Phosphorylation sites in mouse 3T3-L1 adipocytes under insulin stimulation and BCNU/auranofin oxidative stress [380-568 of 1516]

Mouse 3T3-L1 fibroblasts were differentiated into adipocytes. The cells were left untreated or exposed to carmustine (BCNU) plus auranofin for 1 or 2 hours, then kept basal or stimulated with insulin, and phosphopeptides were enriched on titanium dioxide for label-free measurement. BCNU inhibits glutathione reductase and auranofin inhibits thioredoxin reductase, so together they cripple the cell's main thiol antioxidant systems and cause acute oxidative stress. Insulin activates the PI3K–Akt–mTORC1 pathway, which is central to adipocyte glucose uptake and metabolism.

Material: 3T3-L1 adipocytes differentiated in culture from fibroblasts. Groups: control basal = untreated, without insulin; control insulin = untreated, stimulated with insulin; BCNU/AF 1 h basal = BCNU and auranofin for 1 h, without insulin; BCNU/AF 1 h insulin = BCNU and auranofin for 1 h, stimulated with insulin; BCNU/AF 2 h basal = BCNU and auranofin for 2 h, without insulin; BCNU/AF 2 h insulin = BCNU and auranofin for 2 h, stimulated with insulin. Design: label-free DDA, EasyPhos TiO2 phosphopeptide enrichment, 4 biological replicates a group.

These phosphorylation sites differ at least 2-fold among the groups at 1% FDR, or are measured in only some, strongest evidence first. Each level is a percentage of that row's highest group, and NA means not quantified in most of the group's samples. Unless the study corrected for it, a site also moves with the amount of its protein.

| Gene | Site | Accession | Name | control basal | control insulin | BCNU/AF 1 h basal | BCNU/AF 1 h insulin | BCNU/AF 2 h basal | BCNU/AF 2 h insulin |
| --- | --- | --- | --- | --- | --- | --- | --- | --- | --- |
| Tbc1d4 | S576 | Q8BYJ6 | TBC1 domain family member 4 | 19 | 86 | 17 | 100 | NA | 52 |
| Prkag2 | S65 | Q91WG5 | 5'-AMP-activated protein kinase subunit gamma-2 | NA | 80 | NA | 81 | 22 | 100 |
| Atf7 | T53 | Q8R0S1 | Cyclic AMP-dependent transcription factor ATF-7 | 23 | 27 | 24 | 26 | 82 | 100 |
| Ano8 | S637 | Q6PB70 | Anoctamin-8 | 25 | 68 | 15 | 86 | 24 | 100 |
| Dbnl | S291 | Q62418 | Drebrin-like protein | 21 | 71 | 30 | 79 | 21 | 100 |
| Birc6 | S452 | O88738 | Dual E2 ubiquitin-conjugating enzyme/E3 ubiquitin-protein ligase BIRC6 | NA | 14 | 100 | 15 | 93 | 26 |
| Tbc1d4 | S673 | Q8BYJ6 | TBC1 domain family member 4 | 37 | 86 | 34 | 97 | 25 | 100 |
| Rsrc2 | S45 | A2RTL5 | Arginine/serine-rich coiled-coil protein 2 | 21 | 84 | 42 | 74 | 32 | 100 |
| Fchsd2 | S644 | Q3USJ8 | F-BAR and double SH3 domains protein 2 | 28 | 61 | 33 | 60 | 31 | 100 |
| Ahnak2 | T540 | E9PYB0 |  | 17 | 24 | 26 | 35 | 72 | 100 |
| Arhgef40 | S1472 | Q3UPH7 | Rho guanine nucleotide exchange factor 40 | 28 | 68 | 32 | 71 | 34 | 100 |
| Ankib1 | S886 | Q6ZPS6 | Ankyrin repeat and IBR domain-containing protein 1 | NA | 100 | 16 | 93 | NA | 57 |
| Map1a | T1162 | Q9QYR6 | Microtubule-associated protein 1A | 27 | 87 | 28 | 77 | 32 | 100 |
| Pds5a | S1300 | Q6A026 | Sister chromatid cohesion protein PDS5 homolog A | 30 | 100 | 41 | 83 | 48 | 86 |
| Slmap | S148 | Q3URD3 | Sarcolemmal membrane-associated protein | NA | 32 | NA | 39 | 17 | 100 |
| Jpt2 | S97 | Q6PGH2 | Jupiter microtubule associated homolog 2 | NA | 100 | NA | 77 | 14 | 34 |
| Trps1 | S216 | Q925H1 | Zinc finger transcription factor Trps1 | 23 | 30 | 54 | 63 | 61 | 100 |
| Map4k4 | S836 | P97820 | Mitogen-activated protein kinase kinase kinase kinase 4 | 87 | 28 | 100 | 25 | 94 | 34 |
| Srrm2 | S1058 | Q8BTI8 | Serine/arginine repetitive matrix protein 2 | 24 | 100 | 22 | 77 | 30 | 55 |
| Maf1 | S75 | Q9D0U6 | Repressor of RNA polymerase III transcription MAF1 homolog | 17 | 100 | 9 | 84 | NA | 49 |
| Psmc3 | S12 | O88685 | 26S proteasome regulatory subunit 6A | 25 | 67 | 35 | 85 | 39 | 100 |
| Lpin1 | S392 | Q91ZP3 | Phosphatidate phosphatase LPIN1 | NA | 80 | 20 | 83 | 36 | 100 |
| Aak1 | S844 | Q3UHJ0 | AP2-associated protein kinase 1 | NA | 32 | NA | 38 | 23 | 100 |
| Tom1 | T164 | O88746 | Target of Myb1 membrane trafficking protein | NA | 14 | 11 | 27 | 14 | 100 |
| Nelfa | T277 | Q8BG30 | Negative elongation factor A | NA | 59 | 13 | 53 | 40 | 100 |
| Macf1 | S3085 | B1ARU4 | Microtubule-actin cross-linking factor 1 | 100 | 55 | 89 | 53 | 78 | 19 |
| Pde3b | S274 | Q61409 | cGMP-inhibited 3',5'-cyclic phosphodiesterase 3B | 14 | 100 | 31 | 86 | 43 | 57 |
| Edc3 | S131 | Q8K2D3 | Enhancer of mRNA-decapping protein 3 | 41 | 100 | 36 | 75 | 40 | 69 |
| Slain2 | S392 | Q8CI08 | SLAIN motif-containing protein 2 | 100 | 40 | 96 | 45 | 80 | 31 |
| Ddx17 | S492 | Q501J6 | Probable ATP-dependent RNA helicase DDX17 | NA | 63 | NA | 54 | 19 | 100 |
| Mideas | T620 | E9Q2I4 | Mitotic deacetylase associated SANT domain protein | 14 | 28 | NA | 33 | 100 | 98 |
| Rasa3 | S830 | Q60790 | Ras GTPase-activating protein 3 | 73 | 100 | 75 | NA | 8 | 15 |
| Q922M7 | S193 | Q922M7 | Ashwin | 8 | 56 | 15 | 59 | 28 | 100 |
| Map1a | S1159 | Q9QYR6 | Microtubule-associated protein 1A | 26 | 80 | 28 | 77 | 32 | 100 |
| Ndel1 | S215 | Q9ERR1 | Nuclear distribution protein nudE-like 1 | NA | 74 | 12 | 68 | 33 | 100 |
| Eif4b | S425 | Q8BGD9 | Eukaryotic translation initiation factor 4B | 11 | 100 | 17 | 73 | 16 | 69 |
| Mavs | S186 | Q8VCF0 | Mitochondrial antiviral-signaling protein | 19 | 68 | 24 | 70 | 36 | 100 |
| Foxk2 | S415 | Q3UCQ1 | Forkhead box protein K2 | 83 | NA | 100 | 15 | 88 | 33 |
| Ccdc88a | S1417 | Q5SNZ0 | Girdin | 27 | NA | 32 | 100 | 35 | 89 |
| Dock5 | S1832 | B2RY04 | Dedicator of cytokinesis protein 5 | 32 | 94 | 31 | 86 | 34 | 100 |
| Dop1b | S1167 | Q3UHQ6 | Protein DOP1B | 43 | 100 | 36 | 100 | 29 | 47 |
| Sox5 | S439 | P35710 | Transcription factor SOX-5 | 17 | 61 | NA | 53 | NA | 100 |
| Sipa1 | S72 | P46062 | Signal-induced proliferation-associated protein 1 | 12 | 64 | 15 | 44 | NA | 100 |
| Maged1 | S166 | Q9QYH6 | Melanoma-associated antigen D1 | 12 | 44 | 19 | 54 | 37 | 100 |
| Pnn | S66 | O35691 | Pinin | 26 | 33 | 33 | 29 | 79 | 100 |
| Tex2 | S269 | Q6ZPJ0 | Testis-expressed protein 2 | 8 | 62 | 9 | 63 | 11 | 100 |
| Arhgef40 | S995 | Q3UPH7 | Rho guanine nucleotide exchange factor 40 | 4 | 43 | NA | 46 | NA | 100 |
| Kif13b | S1794 and/or S1795 | E9Q4K7 | Kinesin-like protein | 76 | 38 | 100 | 41 | 90 | 61 |
| Ranbp3 | T165 | Q9CT10 | Ran-binding protein 3 | 11 | 27 | NA | 31 | 15 | 100 |
| Eif3a | S584 | P23116 | Eukaryotic translation initiation factor 3 subunit A | 33 | 97 | 52 | 100 | 29 | 57 |
| Trafd1 | S448 | Q3UDK1 | TRAF-type zinc finger domain-containing protein 1 | 14 | 100 | NA | NA | 10 | NA |
| Irs1 | T448 | P35569 | Insulin receptor substrate 1 | 17 | 100 | 19 | 80 | 20 | 52 |
| Jpt1 | S87 | P97825 | Jupiter microtubule associated homolog 1 | 34 | 41 | 48 | 48 | 99 | 100 |
| Zfp36l1 | S92 | P23950 | mRNA decay activator protein ZFP36L1 | 25 | 100 | 32 | 92 | 48 | 95 |
| Akt2 | S126 | Q60823 | RAC-beta serine/threonine-protein kinase | 35 | 100 | 32 | 77 | 44 | 60 |
| Wiz | S1029 | O88286 | Protein Wiz | 19 | 56 | 30 | 58 | 34 | 100 |
| Mink1 | S746 | Q9JM52 | Misshapen-like kinase 1 | 100 | 74 | 74 | 61 | 46 | 31 |
| Prkag2 | S135 | Q91WG5 | 5'-AMP-activated protein kinase subunit gamma-2 | 30 | 83 | 17 | 86 | 25 | 100 |
| Larp1 | S1032 | Q6ZQ58 | La-related protein 1 | 22 | 71 | 21 | 77 | 32 | 100 |
| Plekhg3 | S1291 | Q4VAC9 | Pleckstrin homology domain-containing family G member 3 | 23 | 70 | 26 | 73 | NA | 100 |
| Ints12 | S354 | Q9D168 | Integrator complex subunit 12 | 27 | 58 | 33 | 51 | 62 | 100 |
| Twf1 | S143 | Q91YR1 | Twinfilin-1 | 11 | 39 | 21 | 41 | 55 | 100 |
| Fchsd2 | S646 | Q3USJ8 | F-BAR and double SH3 domains protein 2 | 36 | 64 | 37 | 68 | 26 | 100 |
| Add3 | T12 | Q9QYB5 | Gamma-adducin | NA | 31 | 20 | 46 | 24 | 100 |
| Psma5 | S16 | Q9Z2U1 | Proteasome subunit alpha type-5 | 32 | 100 | 38 | 96 | 41 | 96 |
| Mdm2 | S163 | P23804 | E3 ubiquitin-protein ligase Mdm2 | 24 | 100 | 27 | 81 | 56 | 94 |
| Zc3hc1 | S393 | Q80YV2 | Zinc finger C3HC-type protein 1 | 38 | 85 | 39 | 99 | 35 | 100 |
| Cobll1 | T304 | Q3UMF0 | Cordon-bleu protein-like 1 | 100 | 47 | 85 | 48 | 70 | 38 |
| Nedd4 | S309 | P46935 | E3 ubiquitin-protein ligase NEDD4 | 31 | 31 | 47 | 34 | 100 | 80 |
| Eef2k | S73 | O08796 | Eukaryotic elongation factor 2 kinase | 15 | 100 | NA | 86 | 16 | 84 |
| Shroom1 | S188 | Q5SX79 | Protein Shroom1 | 38 | 74 | 43 | 83 | 35 | 100 |
| Bcl9l | S118 | Q67FY2 | B-cell CLL/lymphoma 9-like protein | 38 | 96 | 41 | 96 | 74 | 100 |
| Map1a | S2226 | Q9QYR6 | Microtubule-associated protein 1A | 95 | 37 | 100 | 43 | 82 | 19 |
| Helb | S942 | Q6NVF4 | DNA helicase B | 94 | 32 | 100 | 48 | 96 | 84 |
| Prkag2 | S196 | Q91WG5 | 5'-AMP-activated protein kinase subunit gamma-2 | 27 | 94 | 42 | 100 | 50 | 73 |
| Ensa | S109 | P60840 | Alpha-endosulfine | 96 | 33 | 100 | 30 | 96 | 31 |
| Srrm2 | S2296 | Q8BTI8 | Serine/arginine repetitive matrix protein 2 | NA | 18 | NA | 26 | 15 | 100 |
| Arhgef1 | S905 | Q61210 | Rho guanine nucleotide exchange factor 1 | 24 | 57 | 37 | 80 | 40 | 100 |
| Tp53bp1 | S368 | P70399 | TP53-binding protein 1 | 27 | 84 | 35 | 90 | 39 | 100 |
| Gigyf2 | S26 | Q6Y7W8 | GRB10-interacting GYF protein 2 | 11 | 72 | 15 | 81 | 13 | 100 |
| Map1a | S2212 | Q9QYR6 | Microtubule-associated protein 1A | 18 | 60 | 18 | 51 | 23 | 100 |
| Vcpip1 | S756 | Q8CDG3 | Deubiquitinating protein VCPIP1 | 24 | 49 | 24 | 63 | 38 | 100 |
| Srrm2 | S2335 | Q8BTI8 | Serine/arginine repetitive matrix protein 2 | 30 | 49 | 37 | 54 | 40 | 100 |
| Bcl9l | S951 | Q67FY2 | B-cell CLL/lymphoma 9-like protein | 26 | 92 | 26 | 87 | 39 | 100 |
| Golga3 | S1479 | P55937 | Golgin subfamily A member 3 | 30 | 29 | 34 | 33 | 100 | 73 |
| Bbx | S242 | Q8VBW5 | HMG box transcription factor BBX | 26 | 100 | 28 | 91 | NA | 99 |
| Mical3 | S685 | Q8CJ19 | [F-actin]-monooxygenase MICAL3 | 19 | 62 | 15 | 70 | 25 | 100 |
| Nop2 | S59 | Q922K7 | Probable 28S rRNA (cytosine-C(5))-methyltransferase | 21 | 61 | 22 | 58 | 38 | 100 |
| Bcl7b | S122 | Q921K9 | B-cell CLL/lymphoma 7 protein family member B | 71 | 100 | 15 | 77 | NA | 91 |
| Irs1 | Y608 | P35569 | Insulin receptor substrate 1 | 25 | 100 | 30 | 95 | 31 | 91 |
| Hcfc1 | S666 | Q61191 | Host cell factor 1 | 25 | 47 | 42 | 53 | 85 | 100 |
| Mdm2 | S183 | P23804 | E3 ubiquitin-protein ligase Mdm2 | 31 | 64 | 37 | 65 | 82 | 100 |
| Vgll4 | S58 | Q80V24 | Transcription cofactor vestigial-like protein 4 | 28 | 77 | 28 | 76 | 29 | 100 |
| Cobll1 | S521 | Q3UMF0 | Cordon-bleu protein-like 1 | 19 | 51 | NA | 53 | 31 | 100 |
| Pdcd4 | S457 | Q61823 | Programmed cell death protein 4 | 12 | 86 | 14 | 80 | 23 | 100 |
| Deptor | S244 | Q570Y9 | DEP domain-containing mTOR-interacting protein | 91 | 100 | 52 | 58 | 28 | 32 |
| Tanc1 | S60 | Q0VGY8 | Protein TANC1 | 100 | 47 | 82 | 51 | 55 | 16 |
| Tnrc6a | S928 | Q3UHK8 | Trinucleotide repeat-containing gene 6A protein | 46 | 95 | 34 | 81 | 44 | 100 |
| Ythdc1 | S121 | E9Q5K9 | YTH domain-containing protein 1 | NA | 93 | 14 | 76 | 16 | 100 |
| Kank1 | S325 | E9Q238 | KN motif and ankyrin repeat domains 1 | 37 | 100 | 44 | 100 | 51 | 87 |
| Dnajc2 | S49 | P54103 | DnaJ homolog subfamily C member 2 | 35 | 100 | 50 | 100 | 49 | 79 |
| Nup188 | S1719 | Q6ZQH8 | Nucleoporin NUP188 | 27 | 60 | 39 | 65 | 45 | 100 |
| Tsc2 | S981 | Q61037 | Tuberin | 21 | 100 | NA | 90 | 20 | 83 |
| Tns1 | S1118 | E9Q0S6 | Tensin-1 | 18 | 58 | 26 | 70 | 26 | 100 |
| Nbn | S398 | Q9R207 | Nibrin | 20 | 52 | 26 | 48 | 72 | 100 |
| Epb41l1 | S541 | Q9Z2H5 | Band 4.1-like protein 1 | 12 | 63 | NA | 59 | 11 | 100 |
| Tnks1bp1 | S568 | P58871 | 182 kDa tankyrase-1-binding protein | 36 | 74 | 28 | 89 | 33 | 100 |
| Carhsp1 | S53 | Q9CR86 | Calcium-regulated heat stable protein 1 | 46 | 98 | 39 | 100 | 44 | 100 |
| Mideas | S456 | E9Q2I4 | Mitotic deacetylase associated SANT domain protein | 34 | 87 | 49 | 77 | 67 | 100 |
| Sec16a | S2043 | E9QAT4 | Protein transport protein Sec16A | 22 | 24 | 33 | 34 | 70 | 100 |
| Sec22b | S137 | O08547 | Vesicle-trafficking protein SEC22b | 60 | 34 | 100 | 37 | 85 | 56 |
| Usp15 | S229 | Q8R5H1 | Ubiquitin carboxyl-terminal hydrolase 15 | 35 | 60 | 41 | 69 | 45 | 100 |
| Ano8 | S665 | Q6PB70 | Anoctamin-8 | 15 | 100 | 6 | 39 | 15 | 52 |
| Zfhx3 | S2233 and/or S2237 | Q61329 | Zinc finger homeobox protein 3 | 97 | NA | 100 | 24 | 100 | 34 |
| Zc3hc1 | S369 | Q80YV2 | Zinc finger C3HC-type protein 1 | 11 | NA | 17 | NA | NA | 100 |
| Pdlim1 | S144 | O70400 | PDZ and LIM domain protein 1 | 19 | 75 | NA | 74 | 32 | 100 |
| Crtc3 | S391 and/or S396 | Q91X84 | CREB-regulated transcription coactivator 3 | 22 | 74 | NA | 67 | NA | 100 |
| Bcas3 | S869 | Q8CCN5 | BCAS3 microtubule associated cell migration factor | 23 | 100 | 41 | 75 | 22 | 64 |
| Bcl9l | T954 | Q67FY2 | B-cell CLL/lymphoma 9-like protein | 28 | 85 | 31 | 80 | 23 | 100 |
| Bcl9l | S1014 | Q67FY2 | B-cell CLL/lymphoma 9-like protein | 45 | 69 | 37 | 72 | 42 | 100 |
| Shc1 | S139 | P98083 | SHC-transforming protein 1 | 18 | 100 | NA | 100 | 27 | 81 |
| Atf7 | T51 | Q8R0S1 | Cyclic AMP-dependent transcription factor ATF-7 | 20 | 17 | 22 | 19 | 92 | 100 |
| Sik3 | S1026 | Q6P4S6 | Serine/threonine-protein kinase SIK3 | 100 | 34 | 80 | NA | 88 | 27 |
| Ndrg3 | T329 | Q9QYF9 | Protein NDRG3 | 26 | 96 | 12 | 100 | 20 | 72 |
| Coro1b | S413 | Q9WUM3 | Coronin-1B | 32 | 86 | 30 | 91 | 33 | 100 |
| Upf3b | S453 | Q3ULL6 | UPF3 regulator of nonsense transcripts homolog B (yeast) | 27 | 71 | NA | 60 | 17 | 100 |
| Atxn2l | S453 | Q7TQH0 | Ataxin-2-like protein | 32 | 83 | 24 | 80 | 30 | 100 |
| Iqsec1 | S106 | Q8R0S2 | IQ motif and SEC7 domain-containing protein 1 | NA | 83 | 17 | 77 | NA | 100 |
| Farp1 | S875 | F8VPU2 | FERM, ARHGEF and pleckstrin domain-containing protein 1 | 54 | 100 | 24 | 71 | 35 | 62 |
| Dcaf6 | S336 | Q9DC22 | DDB1- and CUL4-associated factor 6 | 37 | 71 | 44 | 72 | 59 | 100 |
| Lmtk2 | S611 | Q3TYD6 | Serine/threonine-protein kinase LMTK2 | 15 | NA | 16 | 100 | 26 | 97 |
| Cmtr1 | S27 | Q9DBC3 | Cap-specific mRNA (nucleoside-2'-O-)-methyltransferase 1 | 15 | 34 | 12 | 28 | 18 | 100 |
| Fryl | S1958 | F8VQ05 | FRY like transcription coactivator | 83 | 25 | 100 | 27 | 80 | 55 |
| Rilpl1 | S7 | Q9JJC6 | RILP-like protein 1 | 15 | 59 | 14 | 47 | NA | 100 |
| Eif4g3 | S164 | Q80XI3 | Eukaryotic translation initiation factor 4 gamma 3 | 80 | 27 | 94 | 33 | 100 | 33 |
| Tanc1 | S64 | Q0VGY8 | Protein TANC1 | 100 | 46 | 82 | 53 | 52 | 16 |
| Pbx2 | S330 | O35984 | Pre-B-cell leukemia transcription factor 2 | 100 | 38 | 93 | 47 | 83 | 57 |
| Eif6 | S239 | O55135 | Eukaryotic translation initiation factor 6 | 90 | 28 | 100 | 41 | 79 | 34 |
| Huwe1 | S3922 | Q7TMY8 | E3 ubiquitin-protein ligase HUWE1 | 15 | 84 | 18 | 100 | 32 | 96 |
| Tfeb | S331 | Q9R210 | Transcription factor EB | 43 | 100 | 26 | 76 | 27 | 48 |
| Zfp36l2 | S127 | P23949 | mRNA decay activator protein ZFP36L2 | 31 | 100 | 31 | 86 | 34 | 81 |
| Fbxo42 | S365 | Q6PDJ6 | F-box only protein 42 | 15 | 41 | 34 | 36 | 27 | 100 |
| Osbpl11 | S194 | Q8CI95 | Oxysterol-binding protein-related protein 11 | 82 | 40 | 100 | 41 | 93 | 49 |
| Rbm7 | S136 | Q9CQT2 | RNA-binding protein 7 | 20 | 32 | 28 | NA | 95 | 100 |
| Akap2 | S984 | F7AA26 | A-kinase anchor protein 2 | 42 | 66 | 30 | 70 | 45 | 100 |
| Wdr33 | S1213 | Q8K4P0 | pre-mRNA 3' end processing protein WDR33 | NA | 82 | 18 | 82 | 26 | 100 |
| Cfl2 | S3 | P45591 | Cofilin-2 | 29 | 20 | 36 | 68 | 100 | 97 |
| Phf3 | S656 | B2RQG2 | PHD finger protein 3 | NA | 100 | 16 | 77 | 17 | 80 |
| Sh3pxd2a | S420 | O89032 | SH3 and PX domain-containing protein 2A | 100 | 85 | 68 | 73 | 34 | 32 |
| Mybbp1a | T14 | Q7TPV4 | Myb-binding protein 1A | 19 | 25 | NA | 34 | 52 | 100 |
| Lrrc8d | S247 | Q8BGR2 | Volume-regulated anion channel subunit LRRC8D | 34 | 52 | 37 | 52 | 37 | 100 |
| Spag9 | T217 | Q58A65 | C-Jun-amino-terminal kinase-interacting protein 4 | 27 | 50 | 26 | 46 | 69 | 100 |
| Zc3hc1 | S406 | Q80YV2 | Zinc finger C3HC-type protein 1 | 20 | 100 | 23 | 87 | 30 | 84 |
| Eif4g1 | S1081 | Q6NZJ6 | Eukaryotic translation initiation factor 4 gamma 1 | 100 | 29 | 78 | 33 | 85 | 30 |
| Ppp1r3d | S25 | A2AJW4 | Protein phosphatase 1 regulatory subunit | 36 | 38 | 48 | 46 | 100 | 85 |
| Snx2 | S117 | Q9CWK8 | Sorting nexin-2 | 36 | 89 | 33 | 85 | 41 | 100 |
| Klc1 | S520 and/or S523 | O88447 | Kinesin light chain 1 | 100 | 33 | 94 | 40 | 83 | 45 |
| Usp5 | S783 | P56399 | Ubiquitin carboxyl-terminal hydrolase 5 | 29 | 76 | 31 | 77 | 49 | 100 |
| Tex2 | S169 | Q6ZPJ0 | Testis-expressed protein 2 | 22 | 73 | 46 | 74 | 50 | 100 |
| Sec31a | S801 | Q3UPL0 | Protein transport protein Sec31A | 32 | 67 | 31 | 73 | 32 | 100 |
| Tom1 | S160 | O88746 | Target of Myb1 membrane trafficking protein | NA | 18 | 14 | 29 | 18 | 100 |
| Nfix | S265 | P70257 | Nuclear factor 1 X-type | 15 | 77 | 15 | 72 | 20 | 100 |
| Spag7 | S219 | Q7TNE3 | Sperm-associated antigen 7 | NA | 98 | NA | 77 | 23 | 100 |
| Ybx3 | S33 | Q9JKB3 | Y-box-binding protein 3 | 32 | 58 | 34 | 63 | 39 | 100 |
| Snx9 | S175 | Q91VH2 | Sorting nexin-9 | 41 | 100 | 44 | 81 | 36 | 97 |
| Ppp4r2 | S226 | Q0VGB7 | Serine/threonine-protein phosphatase 4 regulatory subunit 2 | 31 | 63 | 37 | 76 | 51 | 100 |
| Ndrg3 | S334 | Q9QYF9 | Protein NDRG3 | 24 | 100 | 20 | 94 | 24 | 91 |
| Strn4 | T377 | P58404 | Striatin-4 | NA | 36 | NA | 47 | 23 | 100 |
| Ptpn4 | S403 | Q9WU22 | Tyrosine-protein phosphatase non-receptor type 4 | 32 | 93 | 35 | 100 | 29 | 89 |
| Nckipsd | S256 | Q9ESJ4 | NCK-interacting protein with SH3 domain | 64 | 16 | 73 | 25 | 100 | 24 |
| Rps6kb2 | S416 | Q9Z1M4 | Ribosomal protein S6 kinase beta-2 | NA | 26 | 9 | 33 | 29 | 100 |
| Rabgef1 | S124 | Q9JM13 | Rab5 GDP/GTP exchange factor | 100 | 64 | 67 | 60 | 38 | 30 |
| Ube2o | S836 | Q6ZPJ3 | (E3-independent) E2 ubiquitin-conjugating enzyme UBE2O | 23 | 53 | 26 | 59 | 38 | 100 |
| Efr3a | S220 | Q8BG67 | Protein EFR3 homolog A | NA | 42 | NA | 55 | 25 | 100 |
| Sin3a | T284 | Q60520 | Paired amphipathic helix protein Sin3a | 17 | 38 | 29 | 45 | 56 | 100 |
| Akap9 | S3694 | Q70FJ1 | A-kinase anchor protein 9 | 27 | 68 | 37 | 64 | 37 | 100 |
| Gm27029 | S201 | A2A4P3 | Alanyl-tRNA editing protein Aarsd1 | 32 | 33 | 37 | 51 | 56 | 100 |
| Chmp5 | S98 | Q9D7S9 | Charged multivesicular body protein 5 | 18 | 100 | 21 | 99 | 31 | 63 |
| Hdgfl2 | S454 | Q3UMU9 | Hepatoma-derived growth factor-related protein 2 | 10 | 100 | 13 | 72 | 27 | 95 |
| Jpt1 | S131 | P97825 | Jupiter microtubule associated homolog 1 | 27 | 57 | 29 | 61 | 44 | 100 |
| Svil | S227 | Q8K4L3 | Supervillin | 37 | 46 | 37 | 53 | 67 | 100 |
| Lmnb2 | T421 | P21619 | Lamin-B2 | 18 | 94 | NA | 100 | NA | 58 |
| Edc4 | S712 | Q3UJB9 | Enhancer of mRNA-decapping protein 4 | 21 | 69 | 6 | NA | 55 | 100 |
| Jund | S100 | P15066 | Transcription factor JunD | 19 | 45 | 31 | 62 | 62 | 100 |
| Sipa1l1 | S1149 | Q8C0T5 | Signal-induced proliferation-associated 1-like protein 1 | 100 | 92 | 68 | 78 | 32 | 36 |
| Gramd1b | S581 | Q80TI0 | Protein Aster-B | NA | 41 | 18 | 51 | 53 | 100 |
| Taf15 | S373 | Q8BQ46 | TAF15 RNA polymerase II, TATA box binding protein (TBP)-associated factor | NA | 48 | 20 | 44 | 70 | 100 |
| Ptpn11 | Y580 | P35235 | Tyrosine-protein phosphatase non-receptor type 11 | 29 | 50 | 46 | 65 | 47 | 100 |
| Thrap3 | S253 | Q569Z6 | Thyroid hormone receptor-associated protein 3 | 41 | 71 | 46 | 73 | 45 | 100 |